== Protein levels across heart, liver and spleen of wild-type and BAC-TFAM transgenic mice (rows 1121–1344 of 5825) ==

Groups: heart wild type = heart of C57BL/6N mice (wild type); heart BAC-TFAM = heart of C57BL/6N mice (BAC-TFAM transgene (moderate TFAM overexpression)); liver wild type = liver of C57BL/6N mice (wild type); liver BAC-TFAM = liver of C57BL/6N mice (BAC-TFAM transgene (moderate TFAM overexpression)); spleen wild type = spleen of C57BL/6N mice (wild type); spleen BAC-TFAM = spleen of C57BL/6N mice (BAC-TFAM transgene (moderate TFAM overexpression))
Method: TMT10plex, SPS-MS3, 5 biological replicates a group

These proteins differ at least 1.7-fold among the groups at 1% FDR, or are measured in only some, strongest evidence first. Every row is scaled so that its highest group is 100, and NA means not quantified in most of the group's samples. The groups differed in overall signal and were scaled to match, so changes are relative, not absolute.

gene	accession	protein_name	heart wild type	heart BAC-TFAM	liver wild type	liver BAC-TFAM	spleen wild type	spleen BAC-TFAM
Nlrx1	Q3TL44	NLR family member X1	98	100	26	23	10	10
Atp5f1b	P56480	ATP synthase F(1) complex catalytic subunit beta, mitochondrial	85	100	24	23	10	9
Apobr	Q8VBT6	Apolipoprotein B receptor	NA	NA	5	4	100	95
Ephx1	Q9D379	Epoxide hydrolase 1	4	3	82	100	6	7
Fam32a	Q9CR80	Protein FAM32A	14	16	6	6	100	94
Hsd17b11	Q9EQ06	Estradiol 17-beta-dehydrogenase 11	2	3	81	100	18	24
Nid2	O88322	Nidogen-2	100	97	9	8	30	30
Vrk1	Q80X41	Serine/threonine-protein kinase VRK1	12	12	8	8	93	100
Q80X32	Q80X32	UPF0461 protein C5orf24 homolog	16	16	7	5	98	100
Ncf4	P97369	Neutrophil cytosol factor 4	NA	NA	5	5	96	100
Clca3a1	Q9QX15	Calcium-activated chloride channel regulator 3A-1	NA	NA	5	6	100	87
Suz12	Q80U70	Polycomb protein Suz12	NA	NA	3	3	95	100
Tmf1	B9EKI3	TATA element modulatory factor	4	5	100	86	65	66
Ssr4	Q62186	Translocon-associated protein subunit delta	7	8	90	100	48	49
Ctsh	P49935	Pro-cathepsin H	6	5	88	99	95	100
Tubgcp2	Q921G8	Gamma-tubulin complex component 2	NA	NA	7	7	98	100
Fasn	P19096	Fatty acid synthase	2	2	58	100	9	9
Acad10	Q8K370	Acyl-CoA dehydrogenase family member 10	90	100	59	69	7	7
Znf263	Q8CF60	Zinc finger protein 263	NA	NA	2	2	100	95
Znf638	Q61464	Zinc finger protein 638	9	10	87	92	96	100
Slc25a20	Q9Z2Z6	Mitochondrial carnitine/acylcarnitine carrier protein	95	100	47	59	3	3
Baiap2l1	Q9DBJ3	BAR/IMD domain-containing adapter protein 2-like 1	5	6	93	100	NA	NA
Impa2	Q91UZ5	Inositol monophosphatase 2	93	100	NA	NA	2	3
Pex39	Q9D727	Peroxisomal biogenesis factor 39	15	12	100	100	6	6
Stk38	Q91VJ4	Serine/threonine-protein kinase 38	10	11	6	6	99	100
Nt5c3b	Q3UFY7	7-methylguanosine phosphate-specific 5'-nucleotidase	50	56	9	10	100	95
Mthfd1l	Q3V3R1	Monofunctional C1-tetrahydrofolate synthase, mitochondrial	NA	NA	2	2	100	98
Nol10	Q5RJG1	Nucleolar protein 10	NA	NA	4	3	100	91
Psmb3	Q9R1P1	Proteasome subunit beta type-3	8	7	94	100	80	76
Myl4	P09541	Myosin light chain 4	100	70	NA	NA	3	2
Frg1	P97376	Protein FRG1	25	27	7	9	98	100
Slc9a1	Q61165	Sodium/hydrogen exchanger 1	NA	NA	3	2	97	100
Cox6b1	P56391	Cytochrome c oxidase subunit 6B1	60	57	100	84	9	10
Ndufs4	Q9CXZ1	NADH dehydrogenase [ubiquinone] iron-sulfur protein 4, mitochondrial	100	99	21	18	6	6
Camk1	Q91YS8	Calcium/calmodulin-dependent protein kinase type 1	92	100	5	7	33	30
Ahcy	P50247	Adenosylhomocysteinase	15	14	100	100	7	7
Nde1	Q9CZA6	Nuclear distribution protein nudE homolog 1	92	100	8	7	23	23
Luc7l	Q9CYI4	Putative RNA-binding protein Luc7-like 1	7	7	47	43	88	100
Col14a1	Q80X19	Collagen alpha-1(XIV) chain	7	6	54	59	100	89
Sars2	Q9JJL8	Serine--tRNA ligase, mitochondrial	96	100	31	29	11	12
Gp5	O08742	Platelet glycoprotein V	4	5	6	7	100	99
Edem2	Q8BJT9	ER degradation-enhancing alpha-mannosidase-like protein 2	NA	NA	100	91	2	2
Ccdc88c	Q6VGS5	Protein Daple	NA	NA	4	4	100	93
Ak3	Q9WTP7	GTP:AMP phosphotransferase AK3, mitochondrial	100	100	84	89	10	10
Senp7	Q8BUH8	Sentrin-specific protease 7	7	8	10	12	97	100
Decr1	Q9CQ62	2,4-dienoyl-CoA reductase [(3E)-enoyl-CoA-producing], mitochondrial	100	95	39	43	9	9
Ifih1	Q8R5F7	Interferon-induced helicase C domain-containing protein 1	7	8	92	100	68	73
Shroom3	Q9QXN0	Protein Shroom3	100	97	9	8	64	60
Vav3	Q9R0C8	Guanine nucleotide exchange factor VAV3	NA	NA	2	2	100	94
Dock10	Q8BZN6	Dedicator of cytokinesis protein 10	NA	NA	2	2	93	100
Aldh9a1	Q9JLJ2	4-trimethylaminobutyraldehyde dehydrogenase	6	6	73	100	39	39
Pisd	Q8BSF4	Phosphatidylserine decarboxylase proenzyme, mitochondrial	79	100	NA	NA	4	4
Mvk	Q9R008	Mevalonate kinase	27	32	100	92	6	6
Rbm5	Q91YE7	RNA-binding protein 5	9	9	47	47	100	99
Nfatc2	Q60591	Nuclear factor of activated T-cells, cytoplasmic 2	5	6	NA	NA	92	100
Mdh2	P08249	Malate dehydrogenase, mitochondrial	100	96	13	13	6	6
Iars2	Q8BIJ6	Isoleucine--tRNA ligase, mitochondrial	78	100	28	32	7	7
Mccc2	Q3ULD5	Methylcrotonoyl-CoA carboxylase beta chain, mitochondrial	94	100	35	36	8	9
Bcl10	Q9Z0H7	B-cell lymphoma/leukemia 10	8	8	54	59	96	100
Tpmt	O55060	Thiopurine S-methyltransferase	NA	NA	100	79	2	2
Tmem223	Q9CQE2	Transmembrane protein 223	100	89	NA	NA	5	4
Fn3k	Q9ER35	Fructosamine-3-kinase	87	100	4	5	NA	NA
Dnajb12	Q9QYI4	DnaJ homolog subfamily B member 12	25	29	100	93	8	8
Csrp1	P97315	Cysteine and glycine-rich protein 1	28	25	6	6	94	100
Cnrip1	Q5M8N0	CB1 cannabinoid receptor-interacting protein 1	13	12	5	6	100	93
Stat1	P42225	Signal transducer and activator of transcription 1	5	5	57	81	100	89
Uimc1	Q5U5Q9	BRCA1-A complex subunit RAP80	9	8	49	43	100	96
Lcp1	Q61233	Plastin-2	8	9	39	37	96	100
Eftud2	O08810	116 kDa U5 small nuclear ribonucleoprotein component	7	8	48	54	90	100
Casp3	P70677	Caspase-3	9	7	88	100	93	83
Nudt3	Q9JI46	Diphosphoinositol polyphosphate phosphohydrolase 1	100	98	4	3	29	32
Sec62	Q8BU14	Translocation protein SEC62	8	7	100	99	49	47
Map2	P20357	Microtubule-associated protein 2	87	87	8	7	100	95
Gfm2	Q8R2Q4	Ribosome-releasing factor 2, mitochondrial	100	97	19	21	11	11
Atp5f1e	P56382	ATP synthase F(1) complex subunit epsilon, mitochondrial	100	90	3	2	5	5
Thbd	P15306	Thrombomodulin	35	41	8	7	100	88
Naip2/Naip7/Naip5/…	Q9QUK4	Baculoviral IAP repeat-containing protein 1b	NA	NA	3	4	100	93
Gpam	Q61586	Glycerol-3-phosphate acyltransferase 1, mitochondrial	1	1	62	100	NA	NA
Stxbp5	Q8K400	Syntaxin-binding protein 5	9	11	33	30	99	100
Armc1	Q9D7A8	Armadillo repeat-containing protein 1	89	100	48	46	8	8
Ncbp2as2	A0A0J9YTR2	Ncbp2 antisense 2 (head to head)	98	100	6	6	9	9
Cmc2	Q8K199	COX assembly mitochondrial protein 2 homolog	100	69	25	20	5	5
Rbm47	Q91WT8	RNA-binding protein 47	NA	NA	100	85	4	4
Dnajc3	Q91YW3	DnaJ homolog subfamily C member 3	8	8	100	84	37	39
Abcg3	Q99P81	ATP-binding cassette sub-family G member 3	NA	NA	3	4	100	87
Arap3	Q8R5G7	Arf-GAP with Rho-GAP domain, ANK repeat and PH domain-containing protein 3	100	98	3	2	NA	NA
Riok1	Q922Q2	Serine/threonine-protein kinase RIO1	5	5	33	32	85	100
Cybb	Q61093	NADPH oxidase 2	7	7	30	30	100	88
Idh2	P54071	Isocitrate dehydrogenase [NADP], mitochondrial	92	100	9	14	5	5
Gid8	Q9D7M1	Glucose-induced degradation protein 8 homolog	7	8	71	74	100	85
Ptk2b	Q9QVP9	Protein-tyrosine kinase 2-beta	NA	NA	6	6	90	100
Chchd3	Q9CRB9	MICOS complex subunit Mic19	100	100	8	8	7	7
Mtmr6	Q8VE11	Phosphatidylinositol-3,5-bisphosphate 3-phosphatase MTMR6	11	11	8	8	94	100
Tut4	B2RX14	Terminal uridylyltransferase 4	NA	NA	3	3	95	100
Ints4	Q8CIM8	Integrator complex subunit 4	NA	NA	3	4	99	100
Szt2	A2A9C3	KICSTOR complex protein SZT2	NA	NA	2	NA	100	95
Crot	Q9DC50	Peroxisomal carnitine O-octanoyltransferase	NA	NA	70	100	3	3
Srm	Q64674	Spermidine synthase	4	5	40	46	100	94
Ralgps2	Q9ERD6	Ras-specific guanine nucleotide-releasing factor RalGPS2	7	7	14	15	92	100
Hsdl2	Q2TPA8	Hydroxysteroid dehydrogenase-like protein 2	91	100	26	26	6	6
Pstpip2	Q99M15	Proline-serine-threonine phosphatase-interacting protein 2	6	6	54	58	100	86
Nfatc2ip	O09130	NFATC2-interacting protein	NA	NA	5	4	96	100
Sirpa	P97797	Tyrosine-protein phosphatase non-receptor type substrate 1	30	30	7	7	100	100
Eml3	Q8VC03	Echinoderm microtubule-associated protein-like 3	7	7	16	15	98	100
Mtg1	Q8R2R6	Mitochondrial ribosome-associated GTPase 1	92	100	15	16	7	7
Ndufv3	Q3U422	NADH:ubiquinone oxidoreductase core subunit V3	100	93	15	13	7	7
Zmym2	Q9CU65	Zinc finger MYM-type protein 2	NA	NA	5	6	84	100
Lmtk2	Q3TYD6	Serine/threonine-protein kinase LMTK2	100	96	8	7	47	46
Mustn1	Q99JI1	Musculoskeletal embryonic nuclear protein 1	100	98	13	14	7	7
Pcolce	Q61398	Procollagen C-endopeptidase enhancer 1	96	100	6	7	35	31
Bod1l	E9Q6J5	Biorientation of chromosomes in cell division protein 1-like 1	19	14	8	8	99	100
Abcb8	Q9CXJ4	Mitochondrial potassium channel ATP-binding subunit	100	85	15	13	6	5
Foxred1	Q3TQB2	FAD-dependent oxidoreductase domain-containing protein 1	78	100	28	28	5	7
Emsy	Q8BMB0	BRCA2-interacting transcriptional repressor EMSY	4	3	7	5	100	93
Sdha	Q8K2B3	Succinate dehydrogenase [ubiquinone] flavoprotein subunit, mitochondrial	100	89	34	36	6	7
Ap3m1	Q9JKC8	AP-3 complex subunit mu-1	7	10	100	96	59	58
Ecsit	Q9QZH6	Evolutionarily conserved signaling intermediate in Toll pathway, mitochondrial	99	100	29	25	9	8
Cd14	P10810	Monocyte differentiation antigen CD14	NA	NA	3	4	82	100
Vps33b	P59016	Vacuolar protein sorting-associated protein 33B	5	6	12	14	88	100
Med22	Q62276	Mediator of RNA polymerase II transcription subunit 22	7	6	31	32	100	91
Kif16b	B1AVY7	Kinesin-like protein KIF16B	100	99	5	7	51	53
Cstf3	Q99LI7	Cleavage stimulation factor subunit 3	9	9	38	38	90	100
Idh1	O88844	Isocitrate dehydrogenase [NADP] cytoplasmic	23	24	90	100	12	12
Baz2a	Q91YE5	Bromodomain adjacent to zinc finger domain protein 2A	NA	NA	5	5	94	100
Vdac3	Q60931	Non-selective voltage-gated ion channel VDAC3	74	100	11	10	7	8
Gpt2	Q8BGT5	Alanine aminotransferase 2	6	6	100	95	NA	NA
Phf24	Q80TL4	PHD finger protein 24	100	87	NA	NA	2	<1
Ap1g1	P22892	AP-1 complex subunit gamma-1	4	6	44	45	100	95
Arid1b	E9Q4N7	AT-rich interactive domain-containing protein 1B	9	9	16	15	94	100
Eri1	Q7TMF2	3'-5' exoribonuclease 1	NA	NA	3	<1	86	100
Dera	Q91YP3	Deoxyribose-phosphate aldolase	6	6	75	100	29	29
Mtr	A6H5Y3	Methionine synthase	NA	NA	7	7	92	100
Gpcpd1	Q8C0L9	Glycerophosphocholine phosphodiesterase GPCPD1	94	100	15	14	8	6
Rab3il1	Q8VDV3	Guanine nucleotide exchange factor for Rab-3A	5	8	4	5	100	100
Ece1	Q4PZA2	Endothelin-converting enzyme 1	7	6	94	100	9	9
Ppp1r14b	Q62084	Protein phosphatase 1 regulatory subunit 14B	88	95	9	7	96	100
Nfat5	Q9WV30	Nuclear factor of activated T-cells 5	18	20	9	8	99	100
Idh3a	Q9D6R2	Isocitrate dehydrogenase [NAD] subunit alpha, mitochondrial	100	88	11	10	8	8
Wars2	Q9CYK1	Tryptophan--tRNA ligase, mitochondrial	100	98	25	25	10	10
Fkbp15	Q6P9Q6	FK506-binding protein 15	8	9	53	49	98	100
Plekho2	Q8K124	Pleckstrin homology domain-containing family O member 2	9	9	10	10	99	100
Cd300lg	Q1ERP8	CMRF35-like molecule 9	100	92	31	30	8	8
Tdrkh	Q80VL1	Tudor and KH domain-containing protein	100	98	35	38	7	7
Efnb1	P52795	Ephrin-B1	7	7	59	64	100	95
Wtap	Q9ER69	Pre-mRNA-splicing regulator WTAP	6	5	28	26	100	89
Ddx18	Q8K363	ATP-dependent RNA helicase DDX18	11	12	42	42	92	100
Gimap9	G3X987	GTPase IMAP family member 9	NA	NA	5	6	91	100
Sec23b	Q9D662	Protein transport protein Sec23B	4	4	31	27	95	100
Micall2	Q3TN34	MICAL-like protein 2	11	9	7	6	100	79
Clpx	Q9JHS4	ATP-dependent clpX-like chaperone, mitochondrial	39	44	100	94	12	12
Erc1	Q99MI1	ELKS/Rab6-interacting/CAST family member 1	58	66	100	91	12	13
Gle1	Q8R322	mRNA export factor GLE1	NA	NA	5	5	100	99
Fli1	P26323	Friend leukemia integration 1 transcription factor	NA	NA	3	3	100	98
Znf706	Q9D115	Zinc finger protein 706	3	2	14	12	100	85
Hnmt	Q91VF2	Histamine N-methyltransferase	100	81	62	67	9	9
Acads	Q07417	Short-chain specific acyl-CoA dehydrogenase, mitochondrial	71	100	40	46	3	3
Echdc1	Q9D9V3	Ethylmalonyl-CoA decarboxylase	18	22	87	100	4	5
Tns3	Q5SSZ5	Tensin-3	13	11	20	20	95	100
Atp5mg	Q9CPQ8	ATP synthase F(0) complex subunit g, mitochondrial	100	86	8	10	14	13
Sipa1	P46062	Signal-induced proliferation-associated protein 1	19	18	9	11	94	100
Scpep1	Q920A5	Retinoid-inducible serine carboxypeptidase	6	6	100	89	23	20
2900026A02Rik	A0A1B0GR85	RIKEN cDNA 2900026A02 gene	23	24	100	99	8	7
Nherf1	P70441	Na(+)/H(+) exchange regulatory cofactor NHE-RF1	9	8	100	78	29	29
Marcksl1	P28667	MARCKS-related protein	6	6	91	100	15	14
Apoc1	P34928	Apolipoprotein C-I	4	4	97	100	5	4
Q922M7	Q922M7	Ashwin	88	100	5	5	58	51
Dab2ip	Q3UHC7	Disabled homolog 2-interacting protein	50	53	3	3	100	91
Arpc5l	Q9D898	Actin-related protein 2/3 complex subunit 5-like protein	94	100	9	8	81	83
Sowahc	Q8C0J6	Ankyrin repeat domain-containing protein SOWAHC	7	5	44	43	100	86
Tmed9	Q99KF1	Transmembrane emp24 domain-containing protein 9	5	4	98	100	18	18
Mgp	P19788	Matrix Gla protein	100	69	4	3	NA	NA
Thnsl2	Q80W22	Threonine synthase-like 2	16	16	88	100	6	6
H6pd	Q8CFX1	GDH/6PGL endoplasmic bifunctional protein	3	6	100	78	15	13
Bin1	O08539	Myc box-dependent-interacting protein 1	6	6	51	52	88	100
Strn3	Q9ERG2	Striatin-3	93	100	10	11	32	33
Zbtb20	Q8K0L9	Zinc finger and BTB domain-containing protein 20	95	100	49	45	9	9
Dnajc11	Q5U458	DnaJ homolog subfamily C member 11	100	92	35	28	7	7
Rasa1	E9PYG6	Ras GTPase-activating protein 1	29	28	4	6	93	100
Rnf113a2	Q14B01	Ring finger protein 113A2	7	5	66	60	100	90
Nit2	Q9JHW2	Omega-amidase NIT2	96	95	93	100	10	11
Ank3	G5E8K5	Ankyrin-3	98	100	25	23	12	11
Xirp2	Q4U4S6	Xin actin-binding repeat-containing protein 2	100	100	11	10	8	9
Magt1	Q9CQY5	Dolichyl-diphosphooligosaccharide--protein glycosyltransferase subunit MAGT1	4	5	74	100	13	15
Rere	Q80TZ9	Arginine-glutamic acid dipeptide repeats protein	10	9	4	4	100	99
Pus7l	Q8CE46	Pseudouridylate synthase PUS7L	NA	NA	6	8	88	100
Ndufaf2	Q59J78	NADH dehydrogenase [ubiquinone] 1 alpha subcomplex assembly factor 2	83	100	70	64	9	8
Hacd2	Q9D3B1	Very-long-chain (3R)-3-hydroxyacyl-CoA dehydratase 2	NA	NA	99	100	1	1
Gcdh	Q60759	Glutaryl-CoA dehydrogenase, mitochondrial	66	78	86	100	8	9
Cryz	P47199	Quinone oxidoreductase	31	31	76	100	8	9
Etfa	Q99LC5	Electron transfer flavoprotein subunit alpha, mitochondrial	100	96	37	38	7	7
Acad9	Q8JZN5	Complex I assembly factor ACAD9, mitochondrial	89	100	41	51	7	7
Magi1	Q6RHR9	Membrane-associated guanylate kinase, WW and PDZ domain-containing protein 1	9	9	99	100	9	8
Dpt	Q9QZZ6	Dermatopontin	99	100	NA	NA	3	3
Gprin3	Q8BWS5	G protein-regulated inducer of neurite outgrowth 3	NA	NA	99	100	4	5
Fchsd2	Q3USJ8	F-BAR and double SH3 domains protein 2	9	16	26	25	92	100
Cda	P56389	Cytidine deaminase	3	3	98	100	NA	NA
Tapt1	Q4VBD2	Transmembrane anterior posterior transformation protein 1	NA	NA	87	100	4	3
Arhgef18	Q6P9R4	Rho guanine nucleotide exchange factor 18	10	9	87	85	100	94
Tfb1m	Q8JZM0	Dimethyladenosine transferase 1, mitochondrial	69	100	NA	NA	1	2
Kbtbd11	Q8BNW9	Kelch repeat and BTB domain-containing protein 11	6	7	NA	NA	97	100
Myo6	E9Q174	Unconventional myosin-VI	10	10	100	100	18	20
Hspa12b	Q9CZJ2	Heat shock 70 kDa protein 12B	90	100	NA	NA	5	5
Dnttip1	Q99LB0	Deoxynucleotidyltransferase terminal-interacting protein 1	36	36	10	12	90	100
Nova2	A0A1W2P872	RNA-binding protein Nova-2	NA	NA	4	6	100	98
Spg7	Q3ULF4	Mitochondrial inner membrane m-AAA protease component paraplegin	98	100	35	38	9	9
Rnaseh2a	Q9CWY8	Ribonuclease H2 subunit A	8	8	16	17	100	98
Smarca4	Q3TKT4	SWI/SNF-related matrix-associated actin-dependent regulator of chromatin subfamily A member 4	13	12	17	17	96	100
Nrf1	Q99K73	Nrf1 protein	9	8	19	20	97	100
Ercc4	Q9QZD4	DNA repair endonuclease XPF	20	22	11	11	93	100
Dph2	Q9CR25	2-(3-amino-3-carboxypropyl)histidine synthase subunit 2	5	3	NA	NA	94	100
Coasy	Q9DBL7	Bifunctional coenzyme A synthase	6	6	83	100	10	10
Akap7	Q7TN79	A-kinase anchor protein 7 isoform gamma	92	100	NA	NA	5	6
Pcbd1	P61458	Pterin-4-alpha-carbinolamine dehydratase	NA	NA	88	100	2	3
Msh6	P54276	DNA mismatch repair protein Msh6	NA	NA	6	6	99	100
Mcm7	Q61881	DNA replication licensing factor MCM7	NA	NA	3	4	100	83
Tfrc	Q62351	Transferrin receptor protein 1	45	48	4	4	100	55
Ndufs3	Q9DCT2	NADH dehydrogenase [ubiquinone] iron-sulfur protein 3, mitochondrial	100	100	19	18	8	7
Thbs1	P35441	Thrombospondin-1	25	29	5	7	98	100
Znf219	Q6IQX8	Zinc finger protein 219	NA	NA	100	80	4	4
Dusp19	Q8K4T5	Dual specificity protein phosphatase 19	NA	NA	100	95	4	3
Cwc25	Q9DBF7	Pre-mRNA-splicing factor CWC25 homolog	7	8	32	30	100	94
Tsnax	Q9QZE7	Translin-associated protein X	7	9	64	77	98	100
Msh2	P43247	DNA mismatch repair protein Msh2	27	22	8	8	91	100
Tmem65	Q4VAE3	Transmembrane protein 65	75	100	4	1	2	2